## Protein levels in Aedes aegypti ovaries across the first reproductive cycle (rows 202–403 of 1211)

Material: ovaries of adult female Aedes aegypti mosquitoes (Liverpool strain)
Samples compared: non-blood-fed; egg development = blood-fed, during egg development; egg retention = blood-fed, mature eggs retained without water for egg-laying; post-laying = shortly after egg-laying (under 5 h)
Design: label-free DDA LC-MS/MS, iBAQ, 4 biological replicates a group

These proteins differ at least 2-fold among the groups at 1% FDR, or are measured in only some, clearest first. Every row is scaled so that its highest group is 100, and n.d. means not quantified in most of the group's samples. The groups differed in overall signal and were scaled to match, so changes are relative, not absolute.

| Gene or accession | Name | non-blood-fed | egg development | egg retention | post-laying |
| --- | --- | --- | --- | --- | --- |
| XP_001656113.1 | partner of Y14 and mago | 4 | 100 | 32 | 3 |
| XP_001657714.1 | DNA replication licensing factor Mcm7 | 34 | 5 | 100 | 41 |
| XP_001656491.2 | alcohol dehydrogenase | 3 | 100 | n.d. | 22 |
| XP_001654538.1 | EH domain-containing protein 3 isoform X2 | 6 | 13 | 19 | 100 |
| XP_001648904.1 | terminal uridylyltransferase Tailor | 99 | 8 | n.d. | 100 |
| XP_001660865.1 | calcineurin subunit B type 2 | 3 | 15 | 100 | 3 |
| XP_021711912.1 | uncharacterized protein LOC110680422 | 6 | n.d. | 19 | 100 |
| XP_001659821.1 | acyl-CoA-binding protein homolog | 3 | 27 | 100 | 33 |
| XP_001663354.1 | peroxidase | 3 | 21 | 100 | n.d. |
| XP_001663402.2 | probable ATP-dependent RNA helicase spindle-E | 99 | 3 | 27 | 100 |
| XP_001656411.1 | MMS19 nucleotide excision repair protein homolog isoform X2 | 100 | 19 | 8 | 62 |
| XP_001657110.2 | titin homolog isoform X2 | 100 | 100 | 9 | 85 |
| XP_021701967.1 | ankyrin-3 isoform X5 | 10 | n.d. | 8 | 100 |
| XP_021693735.1 | guanosine-3,5-bis(diphosphate) 3-pyrophosphohydrolase MESH1 isoform X3 | 100 | n.d. | 3 | 44 |
| XP_021700838.1 | nuclear pore complex protein Nup155 | 76 | 5 | 11 | 100 |
| XP_011493608.2 | serine protease nudel | 6 | n.d. | 100 | n.d. |
| XP_001654398.2 | rRNA 2-O-methyltransferase fibrillarin | 100 | 41 | 12 | 92 |
| XP_001655999.2 | cathepsin L | 12 | 100 | 55 | 41 |
| XP_001656658.2 | melanization protease 1 | n.d. | 3 | 100 | 6 |
| XP_021693696.1 | kinesin heavy chain isoform X2 | 35 | 16 | 5 | 100 |
| XP_021704013.1 | malate dehydrogenase, cytoplasmic isoform X2 | 12 | 28 | 100 | 17 |
| XP_001657478.1 | alkaline phosphatase 4 | n.d. | n.d. | 5 | 100 |
| XP_021693792.1 | GILT-like protein 1 isoform X2 | 8 | 14 | 46 | 100 |
| XP_021693932.1 | NADP-dependent malic enzyme | 6 | 2 | n.d. | 100 |
| XP_001661250.1 | peroxiredoxin-6 | 78 | 8 | 4 | 100 |
| XP_021698908.1 | UPF0389 protein CG9231 | 99 | 37 | 2 | 100 |
| XP_001659524.1 | apolipophorin-3 | 3 | 100 | 28 | 10 |
| XP_021711105.1 | nuclear pore complex protein DDB_G0274915 isoform X2 | 11 | 100 | 77 | 5 |
| XP_021698654.1 | puromycin-sensitive aminopeptidase isoform X1 | 5 | 26 | 100 | 24 |
| XP_001659792.2 | extended synaptotagmin-2 isoform X3 | 5 | n.d. | n.d. | 100 |
| XP_001651410.1 | lysosomal alpha-mannosidase | 5 | 69 | 100 | 29 |
| XP_021693640.1 | serine-arginine protein 55 isoform X2 | 45 | 100 | 8 | 52 |
| XP_021703179.1 | tropomodulin-1 isoform X10 | 52 | 2 | 10 | 100 |
| XP_001648073.2 | brain acid soluble protein 1 isoform X2 | 100 | 59 | 4 | 44 |
| XP_001656400.1 | UDP-glucose:glycoprotein glucosyltransferase | 4 | 100 | n.d. | 20 |
| XP_001658619.1 | malignant T-cell-amplified sequence 1 homolog | 5 | 15 | 100 | 13 |
| XP_021701510.1 | cytochrome c oxidase subunit 4 isoform 1, mitochondrial | 52 | 6 | 19 | 100 |
| XP_001654080.1 | probable histone-binding protein Caf1 | 13 | 23 | 100 | 11 |
| XP_021712744.1 | protein O-GlcNAcase | 100 | 16 | 92 | 6 |
| XP_021699698.1 | probable Ufm1-specific protease 1 | 100 | 8 | 20 | 84 |
| XP_021705133.1 | basement membrane-specific heparan sulfate proteoglycan core protein isoform X4 | 41 | 4 | 7 | 100 |
| XP_021710674.1 | sulfotransferase family cytosolic 1B member 1 | n.d. | n.d. | 5 | 100 |
| XP_021704547.1 | protein singed isoform X3 | 13 | 100 | 59 | 8 |
| XP_001652303.1 | mRNA turnover protein 4 homolog | 100 | 5 | n.d. | 55 |
| XP_021694832.1 | uncharacterized protein LOC5577042 isoform X2 | 39 | 100 | 7 | 50 |
| XP_001650980.2 | glutamate--cysteine ligase regulatory subunit | 100 | 8 | 19 | 48 |
| XP_011493524.1 | RNA-binding protein Rsf1 | 100 | 95 | 6 | 88 |
| XP_001661903.1 | alpha-soluble NSF attachment protein | 100 | 9 | 10 | 72 |
| XP_021711733.1 | heat shock 70 kDa protein cognate 3 | 18 | 100 | 78 | 13 |
| XP_001648854.1 | ATPase inhibitor, mitochondrial | 14 | 42 | 100 | 6 |
| XP_001655729.2 | tryptase | 4 | 27 | 100 | 14 |
| XP_001652811.1 | transportin-1 | 100 | 7 | 6 | 47 |
| XP_001662844.1 | adenylate kinase | 81 | 84 | 11 | 100 |
| XP_021698818.1 | receptor expression-enhancing protein 5 isoform X1 | 8 | 6 | 100 | 49 |
| XP_001652504.2 | DNA replication licensing factor Mcm2 | 39 | 6 | 100 | 58 |
| XP_021710012.1 | ataxin-2 homolog isoform X5 | 3 | 26 | 100 | 12 |
| XP_021712090.1 | sorbitol dehydrogenase-like | 79 | 7 | 15 | 100 |
| XP_021712291.1 | protein arginine N-methyltransferase 5-like | 100 | 5 | 18 | 27 |
| XP_021698121.1 | calcium-transporting ATPase sarcoplasmic/endoplasmic reticulum type isoform X2 | 4 | 4 | 10 | 100 |
| XP_001660470.2 | alanine aminotransferase 1 | 8 | n.d. | 39 | 100 |
| XP_021702012.1 | mitogen-activated protein kinase 1 isoform X1 | 12 | 4 | n.d. | 100 |
| XP_001652673.1 | cAMP-dependent protein kinase catalytic subunit | 42 | 6 | 3 | 100 |
| XP_001654319.1 | 28 kDa heat- and acid-stable phosphoprotein | 27 | 100 | 35 | 14 |
| XP_001662788.1 | probable U2 small nuclear ribonucleoprotein A isoform X2 | 100 | 61 | 12 | 72 |
| XP_001660278.1 | uncharacterized protein LOC5572183 | 1 | n.d. | 100 | n.d. |
| XP_001654078.2 | SAP domain-containing ribonucleoprotein | 60 | 100 | 4 | 24 |
| XP_021695990.1 | RNA polymerase II degradation factor 1 isoform X2 | 7 | 28 | 100 | 7 |
| XP_021695159.1 | AMP deaminase 2 isoform X4 | 97 | 23 | 6 | 100 |
| XP_021710745.1 | DNA-directed RNA polymerase III subunit RPC1 | 3 | n.d. | n.d. | 100 |
| XP_021701093.1 | protein rigor mortis | 100 | 8 | 21 | 99 |
| XP_001655739.1 | probable citrate synthase 2, mitochondrial | 18 | 5 | 11 | 100 |
| XP_021698478.1 | BTB/POZ domain-containing protein KCTD12 | 44 | 6 | 20 | 100 |
| XP_021695429.1 | integrin beta-PS isoform X3 | 2 | n.d. | n.d. | 100 |
| XP_001649236.1 | cytochrome c-2 | 10 | 100 | 73 | 26 |
| XP_001659230.1 | pollen-specific leucine-rich repeat extensin-like protein 2 | n.d. | 100 | 12 | n.d. |
| XP_001652831.1 | protein aubergine | 100 | 7 | n.d. | 54 |
| XP_021705883.1 | bifunctional 3-phosphoadenosine 5-phosphosulfate synthase isoform X2 | 13 | 5 | 13 | 100 |
| XP_021701588.1 | putative oxidoreductase GLYR1 homolog isoform X2 | 47 | 10 | 4 | 100 |
| XP_021704310.1 | 40S ribosomal protein S12 | 29 | 100 | 56 | 14 |
| XP_021694540.1 | IWS1-like protein | 4 | n.d. | n.d. | 100 |
| XP_021712006.1 | isocitrate dehydrogenase | 4 | n.d. | n.d. | 100 |
| XP_001663499.2 | protein lethal(2)essential for life | 47 | 8 | 11 | 100 |
| XP_001648938.1 | soma ferritin | n.d. | 76 | 100 | 3 |
| XP_021701696.1 | protein CDV3 homolog | 21 | 100 | 84 | 9 |
| XP_001661591.1 | juvenile hormone epoxide hydrolase 1 | 7 | 3 | 100 | 39 |
| XP_001658986.1 | protein elav | 5 | 15 | n.d. | 100 |
| XP_001658351.2 | protein FAM136A | 40 | 100 | 56 | 2 |
| XP_021705127.1 | pre-mRNA-splicing factor 38B isoform X1 | 100 | 6 | 4 | 29 |
| XP_001663870.2 | protein aubergine | 100 | 24 | 14 | 74 |
| XP_001662178.1 | THUMP domain-containing protein 1 homolog | 100 | 17 | 13 | 51 |
| XP_001662723.2 | titin homolog | 13 | 31 | 100 | 9 |
| XP_001659196.2 | protein disulfide-isomerase A3 | 13 | 100 | 38 | 16 |
| XP_021702393.1 | NADP-dependent malic enzyme isoform X2 | 9 | 7 | 9 | 100 |
| XP_021711561.1 | serine-arginine protein 55-like | 100 | 98 | 8 | 93 |
| XP_001653877.1 | pyridoxal kinase | 24 | 6 | 29 | 100 |
| XP_001649604.1 | ruvB-like helicase 1 | 100 | 13 | 19 | 57 |
| XP_011493765.2 | serine protease inhibitor 28Dc isoform X7 | 7 | 38 | 61 | 100 |
| XP_001648811.1 | probable medium-chain specific acyl-CoA dehydrogenase, mitochondrial | 6 | 4 | 38 | 100 |
| XP_001655409.1 | protein mago nashi | 100 | 12 | 9 | 73 |
| XP_001663011.1 | upstream activation factor subunit spp27 | 100 | 31 | 5 | 68 |
| XP_001661381.1 | uncharacterized protein LOC5574346 | 5 | n.d. | 100 | 4 |
| XP_021712234.1 | cell division cycle and apoptosis regulator protein 1-like | 100 | 14 | 4 | 90 |
| XP_001653914.1 | uncharacterized protein LOC5580030 | 15 | 100 | 18 | 11 |
| XP_001659391.1 | secernin-1 | 15 | 100 | 45 | 3 |
| XP_021712674.1 | protein NPC2 homolog | 2 | 100 | 40 | 29 |
| XP_001658183.2 | mRNA-decapping enzyme 1A | 14 | 38 | 100 | 6 |
| XP_021708473.1 | alpha-actinin, sarcomeric isoform X1 | 74 | 17 | 12 | 100 |
| XP_001662452.2 | ATP synthase-coupling factor 6, mitochondrial | 11 | 57 | 100 | 10 |
| XP_001651548.1 | vinculin | 61 | 5 | 13 | 100 |
| XP_021701099.1 | myosin heavy chain, muscle | 54 | 22 | 7 | 100 |
| XP_021696445.1 | inositol hexakisphosphate and diphosphoinositol-pentakisphosphate kinase 2 isoform X12 | 5 | 100 | n.d. | 19 |
| XP_021703590.1 | AP-1 complex subunit gamma-1 isoform X5 | 9 | 100 | 96 | 33 |
| XP_021696724.1 | titin | 12 | 100 | 99 | 10 |
| XP_001654683.1 | gamma-soluble NSF attachment protein | 64 | 4 | 100 | 52 |
| XP_011493352.2 | glutathione S-transferase 1 isoform X2 | 25 | 28 | 100 | 15 |
| XP_021706571.1 | histone H2A-like | 29 | 30 | 7 | 100 |
| XP_001663070.2 | pseudouridylate synthase 7 homolog | 100 | 8 | 6 | 55 |
| XP_001662127.2 | non-specific lipid-transfer protein | 5 | 23 | 10 | 100 |
| XP_011493383.1 | translocon-associated protein subunit gamma | 32 | 100 | 5 | 54 |
| XP_011493513.2 | geminin isoform X3 | 100 | n.d. | 38 | 11 |
| XP_001653480.2 | uncharacterized protein C05D11.1 | 13 | 30 | 100 | 12 |
| XP_021700315.1 | peroxisomal multifunctional enzyme type 2 isoform X1 | 11 | 100 | 66 | 15 |
| XP_001655038.2 | protein Aatf | 100 | 28 | 10 | n.d. |
| XP_021693222.1 | prostatic acid phosphatase | 23 | 13 | 8 | 100 |
| XP_021704857.1 | signal recognition particle subunit SRP72 | 80 | 35 | 8 | 100 |
| XP_001660162.2 | probable phosphomannomutase | 100 | 76 | 9 | 80 |
| XP_021709394.1 | probable glutamine--tRNA ligase | 100 | 5 | 4 | 8 |
| XP_021701679.1 | MAGUK p55 subfamily member 6 isoform X4 | 3 | n.d. | n.d. | 100 |
| XP_021710116.1 | clathrin heavy chain isoform X2 | 47 | 30 | 16 | 100 |
| XP_021702288.1 | zinc-type alcohol dehydrogenase-like protein C1773.06c isoform X1 | 100 | 28 | 9 | 54 |
| XP_021692927.1 | eukaryotic translation initiation factor 4B isoform X2 | 22 | 100 | 30 | 13 |
| XP_021693719.1 | huntingtin-interacting protein K | 30 | 100 | 70 | 10 |
| XP_001648771.2 | uncharacterized protein LOC5564426 | 59 | 19 | 100 | 7 |
| XP_021694843.1 | high mobility group protein DSP1 | 89 | 44 | 15 | 100 |
| XP_021710338.1 | uncharacterized protein CG7065 isoform X2 | 3 | 100 | 27 | 3 |
| XP_001661831.1 | AP-1 complex subunit beta-1 isoform X4 | 60 | 20 | 14 | 100 |
| XP_021707150.1 | apolipophorins | 6 | 100 | 53 | 14 |
| XP_021697581.1 | serine/threonine-protein phosphatase 4 regulatory subunit 1 isoform X2 | 9 | n.d. | 100 | 17 |
| XP_021694819.1 | cytosolic purine 5-nucleotidase isoform X3 | 66 | 10 | 38 | 100 |
| XP_001654897.1 | ATP-dependent RNA helicase dbp2 | 5 | 66 | n.d. | 100 |
| XP_021712996.1 | heterogeneous nuclear ribonucleoprotein 87F | 95 | 100 | 7 | 92 |
| XP_021705032.1 | AP-1 complex subunit mu-1 | 7 | n.d. | n.d. | 100 |
| XP_021713405.1 | plastin-1 isoform X1 | 35 | 24 | 13 | 100 |
| XP_001656091.1 | cytochrome c oxidase subunit NDUFA4 | 100 | 13 | 9 | 83 |
| XP_001648346.1 | COP9 signalosome complex subunit 6 | 100 | 3 | 29 | 50 |
| XP_021696449.1 | vigilin | 59 | 100 | 14 | 61 |
| XP_021707131.1 | cytochrome b5-like isoform X2 | 10 | 100 | 89 | 15 |
| XP_021711736.1 | eukaryotic translation initiation factor 5A | 40 | 100 | 54 | 16 |
| XP_011493355.1 | succinate--CoA ligase | 32 | 5 | 16 | 100 |
| XP_001653775.1 | inosine-5-monophosphate dehydrogenase | 100 | 19 | 9 | 49 |
| XP_001654142.1 | COP9 signalosome complex subunit 4 | 100 | 10 | 43 | 71 |
| XP_021703758.1 | S-adenosylmethionine synthase isoform X1 | 7 | 100 | 12 | 8 |
| XP_021703530.1 | mevalonate kinase | 5 | n.d. | 63 | 100 |
| XP_001659861.2 | uncharacterized protein LOC5571717 | 4 | n.d. | 100 | n.d. |
| XP_021702918.1 | serine/arginine-rich splicing factor 2 | 66 | 100 | 10 | 63 |
| XP_001652432.2 | adenosine kinase | 8 | 25 | 100 | 20 |
| XP_021709270.1 | protein transport protein Sec31A isoform X4 | 30 | 21 | 3 | 100 |
| XP_021713230.1 | uncharacterized protein LOC5574629 | 100 | 9 | n.d. | 28 |
| XP_001650246.1 |  | 11 | 32 | 100 | 12 |
| XP_021708081.1 | fumarate hydratase, mitochondrial isoform X3 | 62 | n.d. | 4 | 100 |
| XP_021697834.1 | TBC1 domain family member 9 | 6 | n.d. | n.d. | 100 |
| XP_021705726.1 | protein unc-13 homolog 4B isoform X4 | 5 | n.d. | 38 | 100 |
| XP_021693459.1 | probable ATP-dependent RNA helicase DDX43 | 96 | 32 | 9 | 100 |
| XP_001648745.1 | CDGSH iron-sulfur domain-containing protein 2 homolog | 15 | 26 | 100 | 31 |
| XP_021702045.1 | CCHC-type zinc finger protein CG3800 | 100 | 94 | 14 | 28 |
| XP_021696281.1 | serine/threonine-protein phosphatase 6 regulatory subunit 3 | 32 | n.d. | 4 | 100 |
| XP_001659432.1 | survival motor neuron protein | 100 | 12 | 4 | 26 |
| XP_001657165.1 | la protein homolog | 100 | 31 | 13 | 61 |
| XP_001656797.1 | signal peptidase complex subunit 2 | 24 | 6 | n.d. | 100 |
| XP_001662538.1 | uncharacterized protein LOC5576199 | 49 | 40 | 100 | 8 |
| XP_001657204.2 | glucosylceramidase | 6 | n.d. | n.d. | 100 |
| XP_001650004.2 | probable ATP-dependent RNA helicase DDX20 isoform X1 | 87 | n.d. | 7 | 100 |
| XP_001653219.1 | serine protease inhibitor 88Ea isoform X2 | 6 | 12 | 31 | 100 |
| XP_011493100.1 | serine/threonine-protein kinase polo isoform X2 | 7 | n.d. | 100 | 11 |
| XP_021705427.1 | DNA cross-link repair 1A protein isoform X2 | 14 | 76 | 100 | 9 |
| XP_021701320.1 | protein phosphatase 1 regulatory subunit 7 isoform X2 | 100 | 12 | 27 | 54 |
| XP_021701092.1 | ATP-citrate synthase isoform X3 | 52 | 40 | 12 | 100 |
| XP_021699661.1 | methenyltetrahydrofolate synthase domain-containing protein | 100 | 27 | 19 | 60 |
| XP_021705368.1 | tryptase-2 | 3 | 31 | 100 | 36 |
| XP_021706105.1 | leukocyte elastase inhibitor | 6 | 63 | 100 | 17 |
| XP_001647883.2 | GPI mannosyltransferase 3 | 6 | n.d. | n.d. | 100 |
| XP_001660794.2 | uncharacterized protein LOC5573177 | 75 | 8 | 7 | 100 |
| XP_001662326.1 | aminopeptidase N | n.d. | n.d. | 100 | 5 |
| XP_021700108.1 | proteoglycan 4-like | 100 | 49 | 13 | 85 |
| XP_001662942.1 | V-type proton ATPase subunit G | 10 | n.d. | 55 | 100 |
| XP_021703519.1 | very long-chain-fatty-acid--CoA ligase bubblegum | n.d. | 26 | 100 | 8 |
| XP_001656607.2 | deoxyribose-phosphate aldolase | 100 | 17 | 6 | 75 |
| XP_001653077.1 | RNA-binding protein 1 isoform X2 | 63 | 100 | 8 | 96 |
| XP_021694973.1 | protein CWC15 homolog | 9 | 100 | 54 | n.d. |
| XP_001653622.2 | protein misato | 100 | 12 | 11 | 11 |
| XP_001654613.1 | FK506-binding protein 59 isoform X1 | 100 | 19 | 17 | 41 |
| XP_001660551.2 | MICOS complex subunit Mic60 isoform X2 | 100 | 38 | 3 | 65 |
| XP_021703326.1 | glucosamine-6-phosphate isomerase | 32 | 10 | 27 | 100 |
| XP_001662951.1 | endoplasmin | 21 | 100 | 38 | 14 |
| XP_021693513.1 | cytochrome P450 6a8 | 8 | n.d. | n.d. | 100 |
| XP_001662429.2 | proteasome-associated protein ECM29 homolog | 100 | 25 | 10 | 98 |
| XP_021706044.1 | uncharacterized protein LOC5576007 isoform X4 | 10 | n.d. | n.d. | 100 |
| XP_001663186.1 | splicing factor, arginine/serine-rich 15 | 100 | 18 | n.d. | 4 |
| XP_021703749.1 | 40S ribosomal protein S21-like | 40 | 100 | 56 | 18 |
| XP_001655305.2 | protein MAK16 homolog A | 100 | n.d. | n.d. | 8 |
| XP_001662757.1 | deoxyuridine 5-triphosphate nucleotidohydrolase | 33 | 58 | 100 | 14 |
| XP_021708280.1 | ras-like protein 3 | 19 | 6 | 39 | 100 |